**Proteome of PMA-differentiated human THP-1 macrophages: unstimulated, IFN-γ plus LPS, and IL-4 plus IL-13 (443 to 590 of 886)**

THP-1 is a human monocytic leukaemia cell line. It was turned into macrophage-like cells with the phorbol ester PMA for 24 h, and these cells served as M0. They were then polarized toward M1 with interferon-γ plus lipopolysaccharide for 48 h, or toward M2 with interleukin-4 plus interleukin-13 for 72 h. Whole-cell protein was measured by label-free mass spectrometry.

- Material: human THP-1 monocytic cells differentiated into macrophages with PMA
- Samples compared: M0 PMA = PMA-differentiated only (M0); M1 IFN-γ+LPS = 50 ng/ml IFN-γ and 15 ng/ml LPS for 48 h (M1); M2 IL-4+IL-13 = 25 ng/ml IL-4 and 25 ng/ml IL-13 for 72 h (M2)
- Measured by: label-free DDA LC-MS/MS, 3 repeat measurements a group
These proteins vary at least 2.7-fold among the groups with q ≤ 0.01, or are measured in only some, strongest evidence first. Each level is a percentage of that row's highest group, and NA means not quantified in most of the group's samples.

MICALL1 (MICAL-like protein 1) [Q8N3F8]: M0 PMA = 20, M1 IFN-γ+LPS = 100, M2 IL-4+IL-13 = 86; ECM1 (Extracellular matrix protein 1) [Q16610]: M0 PMA = 100, M1 IFN-γ+LPS = 18, M2 IL-4+IL-13 = 13; CCNK (Cyclin-K) [O75909]: M0 PMA = 100, M1 IFN-γ+LPS = 24, M2 IL-4+IL-13 = 16; CLPTM1L (Lipid scramblase CLPTM1L) [Q96KA5]: M0 PMA = 100, M1 IFN-γ+LPS = 55, M2 IL-4+IL-13 = 21; S100A11 (Protein S100-A11) [P31949]: M0 PMA = 31, M1 IFN-γ+LPS = 100, M2 IL-4+IL-13 = 82; FERMT2 (Fermitin family homolog 2) [Q96AC1]: M0 PMA = 18, M1 IFN-γ+LPS = 100, M2 IL-4+IL-13 = 49; CTSS (Cathepsin S) [P25774]: M0 PMA = 79, M1 IFN-γ+LPS = 100, M2 IL-4+IL-13 = 35; TRADD (Tumor necrosis factor receptor type 1-associated DEATH domain protein) [Q15628]: M0 PMA = 21, M1 IFN-γ+LPS = 100, M2 IL-4+IL-13 = 23; TAPBP (Tapasin) [O15533]: M0 PMA = 35, M1 IFN-γ+LPS = 100, M2 IL-4+IL-13 = 53; ADNP (Activity-dependent neuroprotector homeobox protein) [Q9H2P0]: M0 PMA = 100, M1 IFN-γ+LPS = 17, M2 IL-4+IL-13 = 16; MAPRE2 (Microtubule-associated protein RP/EB family member 2) [Q15555]: M0 PMA = 100, M1 IFN-γ+LPS = 30, M2 IL-4+IL-13 = 18; PSTPIP1 (Proline-serine-threonine phosphatase-interacting protein 1) [O43586]: M0 PMA = 19, M1 IFN-γ+LPS = 51, M2 IL-4+IL-13 = 100; MYLK (Myosin light chain kinase, smooth muscle) [Q15746]: M0 PMA = 13, M1 IFN-γ+LPS = 79, M2 IL-4+IL-13 = 100; CGAS (Cyclic GMP-AMP synthase) [Q8N884]: M0 PMA = 47, M1 IFN-γ+LPS = 100, M2 IL-4+IL-13 = 19; INTS3 (Integrator complex subunit 3) [Q68E01]: M0 PMA = 100, M1 IFN-γ+LPS = 33, M2 IL-4+IL-13 = 17.
ATG7 (Ubiquitin-like modifier-activating enzyme ATG7) [O95352]: M0 PMA = 35, M1 IFN-γ+LPS = 76, M2 IL-4+IL-13 = 100; RRP9 (U3 small nucleolar RNA-interacting protein 2) [O43818]: M0 PMA = 100, M1 IFN-γ+LPS = 25, M2 IL-4+IL-13 = 18; CTSA (Lysosomal protective protein) [P10619]: M0 PMA = 100, M1 IFN-γ+LPS = 55, M2 IL-4+IL-13 = 27; TBL2 (Transducin beta-like protein 2) [Q9Y4P3]: M0 PMA = 37, M1 IFN-γ+LPS = 65, M2 IL-4+IL-13 = 100; ZEB2 (Zinc finger E-box-binding homeobox 2) [O60315]: M0 PMA = 100, M1 IFN-γ+LPS = 11, M2 IL-4+IL-13 = NA; STX3 (Syntaxin-3) [Q13277]: M0 PMA = 9, M1 IFN-γ+LPS = 100, M2 IL-4+IL-13 = 35; STAU1 (Double-stranded RNA-binding protein Staufen homolog 1) [O95793]: M0 PMA = 60, M1 IFN-γ+LPS = 100, M2 IL-4+IL-13 = 21; RFC3 (Replication factor C subunit 3) [P40938]: M0 PMA = 100, M1 IFN-γ+LPS = 16, M2 IL-4+IL-13 = 21; TOM1 (Target of Myb1 membrane trafficking protein) [O60784]: M0 PMA = 34, M1 IFN-γ+LPS = 97, M2 IL-4+IL-13 = 100; STIM1 (Stromal interaction molecule 1) [Q13586]: M0 PMA = 100, M1 IFN-γ+LPS = 44, M2 IL-4+IL-13 = 31; PGM3 (Phosphoacetylglucosamine mutase) [O95394]: M0 PMA = 30, M1 IFN-γ+LPS = 79, M2 IL-4+IL-13 = 100; CHURC1 (Protein Churchill) [Q8WUH1]: M0 PMA = 100, M1 IFN-γ+LPS = 90, M2 IL-4+IL-13 = 19; MCM4 (DNA replication licensing factor MCM4) [P33991]: M0 PMA = 100, M1 IFN-γ+LPS = 34, M2 IL-4+IL-13 = 18; SPATS2L (SPATS2-like protein) [Q9NUQ6]: M0 PMA = 62, M1 IFN-γ+LPS = 100, M2 IL-4+IL-13 = 22; NUMA1 (Nuclear mitotic apparatus protein 1) [Q14980]: M0 PMA = 100, M1 IFN-γ+LPS = 40, M2 IL-4+IL-13 = 28.
SLC1A4 (Neutral amino acid transporter A) [P43007]: M0 PMA = 46, M1 IFN-γ+LPS = 12, M2 IL-4+IL-13 = 100; TBXAS1 (Thromboxane-A synthase) [P24557]: M0 PMA = 17, M1 IFN-γ+LPS = 100, M2 IL-4+IL-13 = 99; KDM1A (Lysine-specific histone demethylase 1A) [O60341]: M0 PMA = 100, M1 IFN-γ+LPS = 27, M2 IL-4+IL-13 = 23; ANKRD22 (Ankyrin repeat domain-containing protein 22) [Q5VYY1]: M0 PMA = 38, M1 IFN-γ+LPS = 100, M2 IL-4+IL-13 = 31; S100A8 (Protein S100-A8) [P05109]: M0 PMA = 100, M1 IFN-γ+LPS = 17, M2 IL-4+IL-13 = NA; ELF1 (ETS-related transcription factor Elf-1) [P32519]: M0 PMA = 100, M1 IFN-γ+LPS = 15, M2 IL-4+IL-13 = NA; TIMP2 (Metalloproteinase inhibitor 2) [P16035]: M0 PMA = 14, M1 IFN-γ+LPS = NA, M2 IL-4+IL-13 = 100; ZC3HAV1 (Zinc finger CCCH-type antiviral protein 1) [Q7Z2W4]: M0 PMA = 45, M1 IFN-γ+LPS = 100, M2 IL-4+IL-13 = 34; CDC16 (Cell division cycle protein 16 homolog) [Q13042]: M0 PMA = 100, M1 IFN-γ+LPS = 30, M2 IL-4+IL-13 = 16; TXLNA (Alpha-taxilin) [P40222]: M0 PMA = 100, M1 IFN-γ+LPS = 74, M2 IL-4+IL-13 = 25; PLEKHF1 (Pleckstrin homology domain-containing family F member 1) [Q96S99]: M0 PMA = 26, M1 IFN-γ+LPS = 90, M2 IL-4+IL-13 = 100; MBD3 (Methyl-CpG-binding domain protein 3) [O95983]: M0 PMA = 100, M1 IFN-γ+LPS = 16, M2 IL-4+IL-13 = 16; PTPN12 (Tyrosine-protein phosphatase non-receptor type 12) [Q05209]: M0 PMA = 33, M1 IFN-γ+LPS = 100, M2 IL-4+IL-13 = 78; ZFP91 (E3 ubiquitin-protein ligase ZFP91) [Q96JP5]: M0 PMA = 100, M1 IFN-γ+LPS = 18, M2 IL-4+IL-13 = 16; GIMAP8 (GTPase IMAP family member 8) [Q8ND71]: M0 PMA = 10, M1 IFN-γ+LPS = 100, M2 IL-4+IL-13 = 39.
MATK (Megakaryocyte-associated tyrosine-protein kinase) [P42679]: M0 PMA = 15, M1 IFN-γ+LPS = 19, M2 IL-4+IL-13 = 100; DNAJC9 (DnaJ homolog subfamily C member 9) [Q8WXX5]: M0 PMA = 100, M1 IFN-γ+LPS = 26, M2 IL-4+IL-13 = 32; ARHGAP9 (Rho GTPase-activating protein 9) [Q9BRR9]: M0 PMA = 100, M1 IFN-γ+LPS = 39, M2 IL-4+IL-13 = 29; NELFE (Negative elongation factor E) [P18615]: M0 PMA = 100, M1 IFN-γ+LPS = 34, M2 IL-4+IL-13 = 26; CNNM4 (Metal transporter CNNM4) [Q6P4Q7]: M0 PMA = 17, M1 IFN-γ+LPS = 98, M2 IL-4+IL-13 = 100; PPHLN1 (Periphilin-1) [Q8NEY8]: M0 PMA = 100, M1 IFN-γ+LPS = NA, M2 IL-4+IL-13 = 14; TBL1XR1 (F-box-like/WD repeat-containing protein TBL1XR1) [Q9BZK7]: M0 PMA = 100, M1 IFN-γ+LPS = 32, M2 IL-4+IL-13 = 31; ZNF385A (Zinc finger protein 385A) [Q96PM9]: M0 PMA = 18, M1 IFN-γ+LPS = 74, M2 IL-4+IL-13 = 100; ITGB5 (Integrin beta-5) [P18084]: M0 PMA = 26, M1 IFN-γ+LPS = 70, M2 IL-4+IL-13 = 100; TIMM8B (Mitochondrial import inner membrane translocase subunit Tim8 B) [Q9Y5J9]: M0 PMA = 100, M1 IFN-γ+LPS = 22, M2 IL-4+IL-13 = 16; ADGRE5 (Adhesion G protein-coupled receptor E5) [P48960]: M0 PMA = 33, M1 IFN-γ+LPS = 100, M2 IL-4+IL-13 = 47; NADK (NAD kinase) [O95544]: M0 PMA = 39, M1 IFN-γ+LPS = 100, M2 IL-4+IL-13 = 22; NFYC (Nuclear transcription factor Y subunit gamma) [Q13952]: M0 PMA = 100, M1 IFN-γ+LPS = 45, M2 IL-4+IL-13 = 24; GALNT4 (Polypeptide N-acetylgalactosaminyltransferase 4) [Q8N4A0]: M0 PMA = 18, M1 IFN-γ+LPS = 100, M2 IL-4+IL-13 = 38; ERAP1 (Endoplasmic reticulum aminopeptidase 1) [Q9NZ08]: M0 PMA = 75, M1 IFN-γ+LPS = 100, M2 IL-4+IL-13 = 24.
CKB (Creatine kinase B-type) [P12277]: M0 PMA = 35, M1 IFN-γ+LPS = 100, M2 IL-4+IL-13 = 58; FCGR2A (Low affinity immunoglobulin gamma Fc region receptor II-a) [P12318]: M0 PMA = 100, M1 IFN-γ+LPS = 10, M2 IL-4+IL-13 = 29; TCEA1 (Transcription elongation factor A protein 1) [P23193]: M0 PMA = 100, M1 IFN-γ+LPS = 37, M2 IL-4+IL-13 = 49; SLFN5 (Schlafen family member 5) [Q08AF3]: M0 PMA = 13, M1 IFN-γ+LPS = 100, M2 IL-4+IL-13 = 25; GSDMD (Gasdermin-D) [P57764]: M0 PMA = 69, M1 IFN-γ+LPS = 100, M2 IL-4+IL-13 = 34; ASL (Argininosuccinate lyase) [P04424]: M0 PMA = 26, M1 IFN-γ+LPS = 51, M2 IL-4+IL-13 = 100; REEP5 (Receptor expression-enhancing protein 5) [Q00765]: M0 PMA = 23, M1 IFN-γ+LPS = 53, M2 IL-4+IL-13 = 100; ARHGAP15 (Rho GTPase-activating protein 15) [Q53QZ3]: M0 PMA = 100, M1 IFN-γ+LPS = 32, M2 IL-4+IL-13 = 23; GATC (Glutamyl-tRNA(Gln) amidotransferase subunit C, mitochondrial) [O43716]: M0 PMA = 100, M1 IFN-γ+LPS = 11, M2 IL-4+IL-13 = 82; SLC30A7 (Zinc transporter 7) [Q8NEW0]: M0 PMA = 22, M1 IFN-γ+LPS = 100, M2 IL-4+IL-13 = 64; IL16 (Pro-interleukin-16) [Q14005]: M0 PMA = 100, M1 IFN-γ+LPS = 14, M2 IL-4+IL-13 = 71; GABPA (GA-binding protein alpha chain) [Q06546]: M0 PMA = 100, M1 IFN-γ+LPS = 21, M2 IL-4+IL-13 = 25; SPTBN1 (Spectrin beta chain, non-erythrocytic 1) [Q01082]: M0 PMA = 84, M1 IFN-γ+LPS = 28, M2 IL-4+IL-13 = 100; OTUD7B (OTU domain-containing protein 7B) [Q6GQQ9]: M0 PMA = 10, M1 IFN-γ+LPS = 100, M2 IL-4+IL-13 = 56; ARHGAP10 (Rho GTPase-activating protein 10) [A1A4S6]: M0 PMA = 15, M1 IFN-γ+LPS = 51, M2 IL-4+IL-13 = 100.
RELA (Transcription factor p65) [Q04206]: M0 PMA = 56, M1 IFN-γ+LPS = 100, M2 IL-4+IL-13 = 22; PPP1R10 (Serine/threonine-protein phosphatase 1 regulatory subunit 10) [Q96QC0]: M0 PMA = 100, M1 IFN-γ+LPS = 22, M2 IL-4+IL-13 = 21; ME1 (NADP-dependent malic enzyme) [P48163]: M0 PMA = 37, M1 IFN-γ+LPS = 84, M2 IL-4+IL-13 = 100; FAM162A (Protein FAM162A) [Q96A26]: M0 PMA = 18, M1 IFN-γ+LPS = 25, M2 IL-4+IL-13 = 100; MYCBP2 (E3 ubiquitin-protein ligase MYCBP2) [O75592]: M0 PMA = 32, M1 IFN-γ+LPS = 100, M2 IL-4+IL-13 = 51; BCL2L1 (Bcl-2-like protein 1) [Q07817]: M0 PMA = 29, M1 IFN-γ+LPS = 100, M2 IL-4+IL-13 = 79; H2AC21 (Histone H2A type 2-B) [Q8IUE6]: M0 PMA = 67, M1 IFN-γ+LPS = 100, M2 IL-4+IL-13 = 23; CWF19L1 (CWF19-like protein 1) [Q69YN2]: M0 PMA = 100, M1 IFN-γ+LPS = 19, M2 IL-4+IL-13 = NA; CD209 (CD209 antigen) [Q9NNX6]: M0 PMA = 35, M1 IFN-γ+LPS = 22, M2 IL-4+IL-13 = 100; STX16 (Syntaxin-16) [O14662]: M0 PMA = 16, M1 IFN-γ+LPS = 44, M2 IL-4+IL-13 = 100; ATXN7L3B (Ataxin-7-like protein 3B) [Q96GX2]: M0 PMA = 100, M1 IFN-γ+LPS = 31, M2 IL-4+IL-13 = 19; NLRX1 (NLR family member X1) [Q86UT6]: M0 PMA = 42, M1 IFN-γ+LPS = 100, M2 IL-4+IL-13 = 13; SEC24A (Protein transport protein Sec24A) [O95486]: M0 PMA = 29, M1 IFN-γ+LPS = 100, M2 IL-4+IL-13 = 64; PNKD (Probable thioesterase PNKD) [Q8N490]: M0 PMA = 19, M1 IFN-γ+LPS = 100, M2 IL-4+IL-13 = 38; STUB1 (E3 ubiquitin-protein ligase CHIP) [Q9UNE7]: M0 PMA = 100, M1 IFN-γ+LPS = 18, M2 IL-4+IL-13 = 70.
TOLLIP (Toll-interacting protein) [Q9H0E2]: M0 PMA = 35, M1 IFN-γ+LPS = 86, M2 IL-4+IL-13 = 100; USP10 (Ubiquitin carboxyl-terminal hydrolase 10) [Q14694]: M0 PMA = 100, M1 IFN-γ+LPS = 32, M2 IL-4+IL-13 = 32; OAT (Ornithine aminotransferase, mitochondrial) [P04181]: M0 PMA = 35, M1 IFN-γ+LPS = 38, M2 IL-4+IL-13 = 100; DDX27 (Probable ATP-dependent RNA helicase DDX27) [Q96GQ7]: M0 PMA = 100, M1 IFN-γ+LPS = 33, M2 IL-4+IL-13 = 52; ZNF512 (Zinc finger protein 512) [Q96ME7]: M0 PMA = 100, M1 IFN-γ+LPS = 32, M2 IL-4+IL-13 = 20; BACC1 (BPTF-associated chromatin complex component 1) [Q8IXM2]: M0 PMA = 100, M1 IFN-γ+LPS = 24, M2 IL-4+IL-13 = 15; SGPL1 (Sphingosine-1-phosphate lyase 1) [O95470]: M0 PMA = 29, M1 IFN-γ+LPS = 93, M2 IL-4+IL-13 = 100; DGLUCY (D-glutamate cyclase, mitochondrial) [Q7Z3D6]: M0 PMA = 14, M1 IFN-γ+LPS = 13, M2 IL-4+IL-13 = 100; MBOAT7 (Membrane-bound acylglycerophosphatidylinositol O-acyltransferase MBOAT7) [Q96N66]: M0 PMA = 28, M1 IFN-γ+LPS = 65, M2 IL-4+IL-13 = 100; OSBPL5 (Oxysterol-binding protein-related protein 5) [Q9H0X9]: M0 PMA = 100, M1 IFN-γ+LPS = NA, M2 IL-4+IL-13 = 13; TAF10 (Transcription initiation factor TFIID subunit 10) [Q12962]: M0 PMA = 100, M1 IFN-γ+LPS = 18, M2 IL-4+IL-13 = NA; SATB2 (DNA-binding protein SATB2) [Q9UPW6]: M0 PMA = 100, M1 IFN-γ+LPS = 23, M2 IL-4+IL-13 = 13; MCAT (Malonyl-CoA-acyl carrier protein transacylase, mitochondrial) [Q8IVS2]: M0 PMA = 78, M1 IFN-γ+LPS = 11, M2 IL-4+IL-13 = 100; MCFD2 (Multiple coagulation factor deficiency protein 2) [Q8NI22]: M0 PMA = 100, M1 IFN-γ+LPS = 79, M2 IL-4+IL-13 = 18; MKI67 (Proliferation marker protein Ki-67) [P46013]: M0 PMA = 100, M1 IFN-γ+LPS = 15, M2 IL-4+IL-13 = 40.
ADO (2-aminoethanethiol dioxygenase) [Q96SZ5]: M0 PMA = 28, M1 IFN-γ+LPS = 56, M2 IL-4+IL-13 = 100; CTCF (Transcriptional repressor CTCF) [P49711]: M0 PMA = 100, M1 IFN-γ+LPS = 23, M2 IL-4+IL-13 = 15; TRAF3IP3 (TRAF3-interacting JNK-activating modulator) [Q9Y228]: M0 PMA = 100, M1 IFN-γ+LPS = 18, M2 IL-4+IL-13 = NA; MAD2L1 (Mitotic spindle assembly checkpoint protein MAD2A) [Q13257]: M0 PMA = 100, M1 IFN-γ+LPS = NA, M2 IL-4+IL-13 = 21; PCCA (Propionyl-CoA carboxylase alpha chain, mitochondrial) [P05165]: M0 PMA = 32, M1 IFN-γ+LPS = 65, M2 IL-4+IL-13 = 100; USP11 (Ubiquitin carboxyl-terminal hydrolase 11) [P51784]: M0 PMA = 74, M1 IFN-γ+LPS = 100, M2 IL-4+IL-13 = 14; CPNE6 (Copine-6) [O95741]: M0 PMA = 21, M1 IFN-γ+LPS = 70, M2 IL-4+IL-13 = 100; GTF2E2 (Transcription initiation factor IIE subunit beta) [P29084]: M0 PMA = 100, M1 IFN-γ+LPS = 76, M2 IL-4+IL-13 = 24; DDX60 (Probable ATP-dependent RNA helicase DDX60) [Q8IY21]: M0 PMA = 100, M1 IFN-γ+LPS = 85, M2 IL-4+IL-13 = 15; LIG1 (DNA ligase 1) [P18858]: M0 PMA = 100, M1 IFN-γ+LPS = 27, M2 IL-4+IL-13 = 54; FMNL3 (Formin-like protein 3) [Q8IVF7]: M0 PMA = 42, M1 IFN-γ+LPS = 16, M2 IL-4+IL-13 = 100; NOL11 (Nucleolar protein 11) [Q9H8H0]: M0 PMA = 100, M1 IFN-γ+LPS = 18, M2 IL-4+IL-13 = 47; GNG10 (Guanine nucleotide-binding protein G(I)/G(S)/G(O) subunit gamma-10) [P50151]: M0 PMA = 100, M1 IFN-γ+LPS = 36, M2 IL-4+IL-13 = 29; AP3S2 (AP-3 complex subunit sigma-2) [P59780]: M0 PMA = 20, M1 IFN-γ+LPS = 44, M2 IL-4+IL-13 = 100; CLIP2 (CAP-Gly domain-containing linker protein 2) [Q9UDT6]: M0 PMA = 25, M1 IFN-γ+LPS = 32, M2 IL-4+IL-13 = 100.
MFSD1 (Lysosomal dipeptide transporter MFSD1) [Q9H3U5]: M0 PMA = 100, M1 IFN-γ+LPS = 29, M2 IL-4+IL-13 = 78; MAP4K4 (Mitogen-activated protein kinase kinase kinase kinase 4) [O95819]: M0 PMA = 31, M1 IFN-γ+LPS = 100, M2 IL-4+IL-13 = 85; PSMG2 (Proteasome assembly chaperone 2) [Q969U7]: M0 PMA = 100, M1 IFN-γ+LPS = 28, M2 IL-4+IL-13 = 24; CARD9 (Caspase recruitment domain-containing protein 9) [Q9H257]: M0 PMA = 100, M1 IFN-γ+LPS = 24, M2 IL-4+IL-13 = 22; MSR1 (Macrophage scavenger receptor types I and II) [P21757]: M0 PMA = 13, M1 IFN-γ+LPS = 100, M2 IL-4+IL-13 = 39; SP1 (Transcription factor Sp1) [P08047]: M0 PMA = 100, M1 IFN-γ+LPS = 33, M2 IL-4+IL-13 = 28; CWC15 (Spliceosome-associated protein CWC15 homolog) [Q9P013]: M0 PMA = 100, M1 IFN-γ+LPS = 41, M2 IL-4+IL-13 = 26; KIAA0930 (Uncharacterized protein KIAA0930) [Q6ICG6]: M0 PMA = 15, M1 IFN-γ+LPS = 100, M2 IL-4+IL-13 = 68; PLEKHF2 (Pleckstrin homology domain-containing family F member 2) [Q9H8W4]: M0 PMA = 20, M1 IFN-γ+LPS = 100, M2 IL-4+IL-13 = 21; TTYH3 (Protein tweety homolog 3) [Q9C0H2]: M0 PMA = 100, M1 IFN-γ+LPS = 55, M2 IL-4+IL-13 = 12; DNAJC5 (DnaJ homolog subfamily C member 5) [Q9H3Z4]: M0 PMA = 29, M1 IFN-γ+LPS = 100, M2 IL-4+IL-13 = 96; AIFM2 (Ferroptosis suppressor protein 1) [Q9BRQ8]: M0 PMA = 33, M1 IFN-γ+LPS = 100, M2 IL-4+IL-13 = 58; GIMAP5 (GTPase IMAP family member 5) [Q96F15]: M0 PMA = 21, M1 IFN-γ+LPS = 100, M2 IL-4+IL-13 = NA; CBR3 (Carbonyl reductase [NADPH] 3) [O75828]: M0 PMA = 25, M1 IFN-γ+LPS = 100, M2 IL-4+IL-13 = 88; ARHGEF40 (Rho guanine nucleotide exchange factor 40) [Q8TER5]: M0 PMA = 16, M1 IFN-γ+LPS = 87, M2 IL-4+IL-13 = 100.
CHRAC1 (Chromatin accessibility complex protein 1) [Q9NRG0]: M0 PMA = 100, M1 IFN-γ+LPS = 27, M2 IL-4+IL-13 = 18; DDX54 (ATP-dependent RNA helicase DDX54) [Q8TDD1]: M0 PMA = 100, M1 IFN-γ+LPS = 19, M2 IL-4+IL-13 = 17; MYL9 (Myosin regulatory light polypeptide 9) [P24844]: M0 PMA = 14, M1 IFN-γ+LPS = 23, M2 IL-4+IL-13 = 100; UBE2E2 (Ubiquitin-conjugating enzyme E2 E2) [Q96LR5]: M0 PMA = 100, M1 IFN-γ+LPS = 75, M2 IL-4+IL-13 = 28; RUNX1 (Runt-related transcription factor 1) [Q01196]: M0 PMA = 100, M1 IFN-γ+LPS = 13, M2 IL-4+IL-13 = NA; GEM (GTP-binding protein GEM) [P55040]: M0 PMA = 26, M1 IFN-γ+LPS = 100, M2 IL-4+IL-13 = NA; WAPL (Wings apart-like protein homolog) [Q7Z5K2]: M0 PMA = 100, M1 IFN-γ+LPS = 17, M2 IL-4+IL-13 = 36; MCRIP1 (Mapk-regulated corepressor-interacting protein 1) [C9JLW8]: M0 PMA = 100, M1 IFN-γ+LPS = 31, M2 IL-4+IL-13 = 21; GSDME (Gasdermin-E) [O60443]: M0 PMA = 33, M1 IFN-γ+LPS = 100, M2 IL-4+IL-13 = 85; NSA2 (Ribosome biogenesis protein NSA2 homolog) [O95478]: M0 PMA = 100, M1 IFN-γ+LPS = 31, M2 IL-4+IL-13 = 74; EGR2 (E3 SUMO-protein ligase EGR2) [P11161]: M0 PMA = 30, M1 IFN-γ+LPS = 52, M2 IL-4+IL-13 = 100; FLYWCH2 (FLYWCH family member 2) [Q96CP2]: M0 PMA = 100, M1 IFN-γ+LPS = 24, M2 IL-4+IL-13 = 21; LIG3 (DNA ligase 3) [P49916]: M0 PMA = 100, M1 IFN-γ+LPS = NA, M2 IL-4+IL-13 = 13.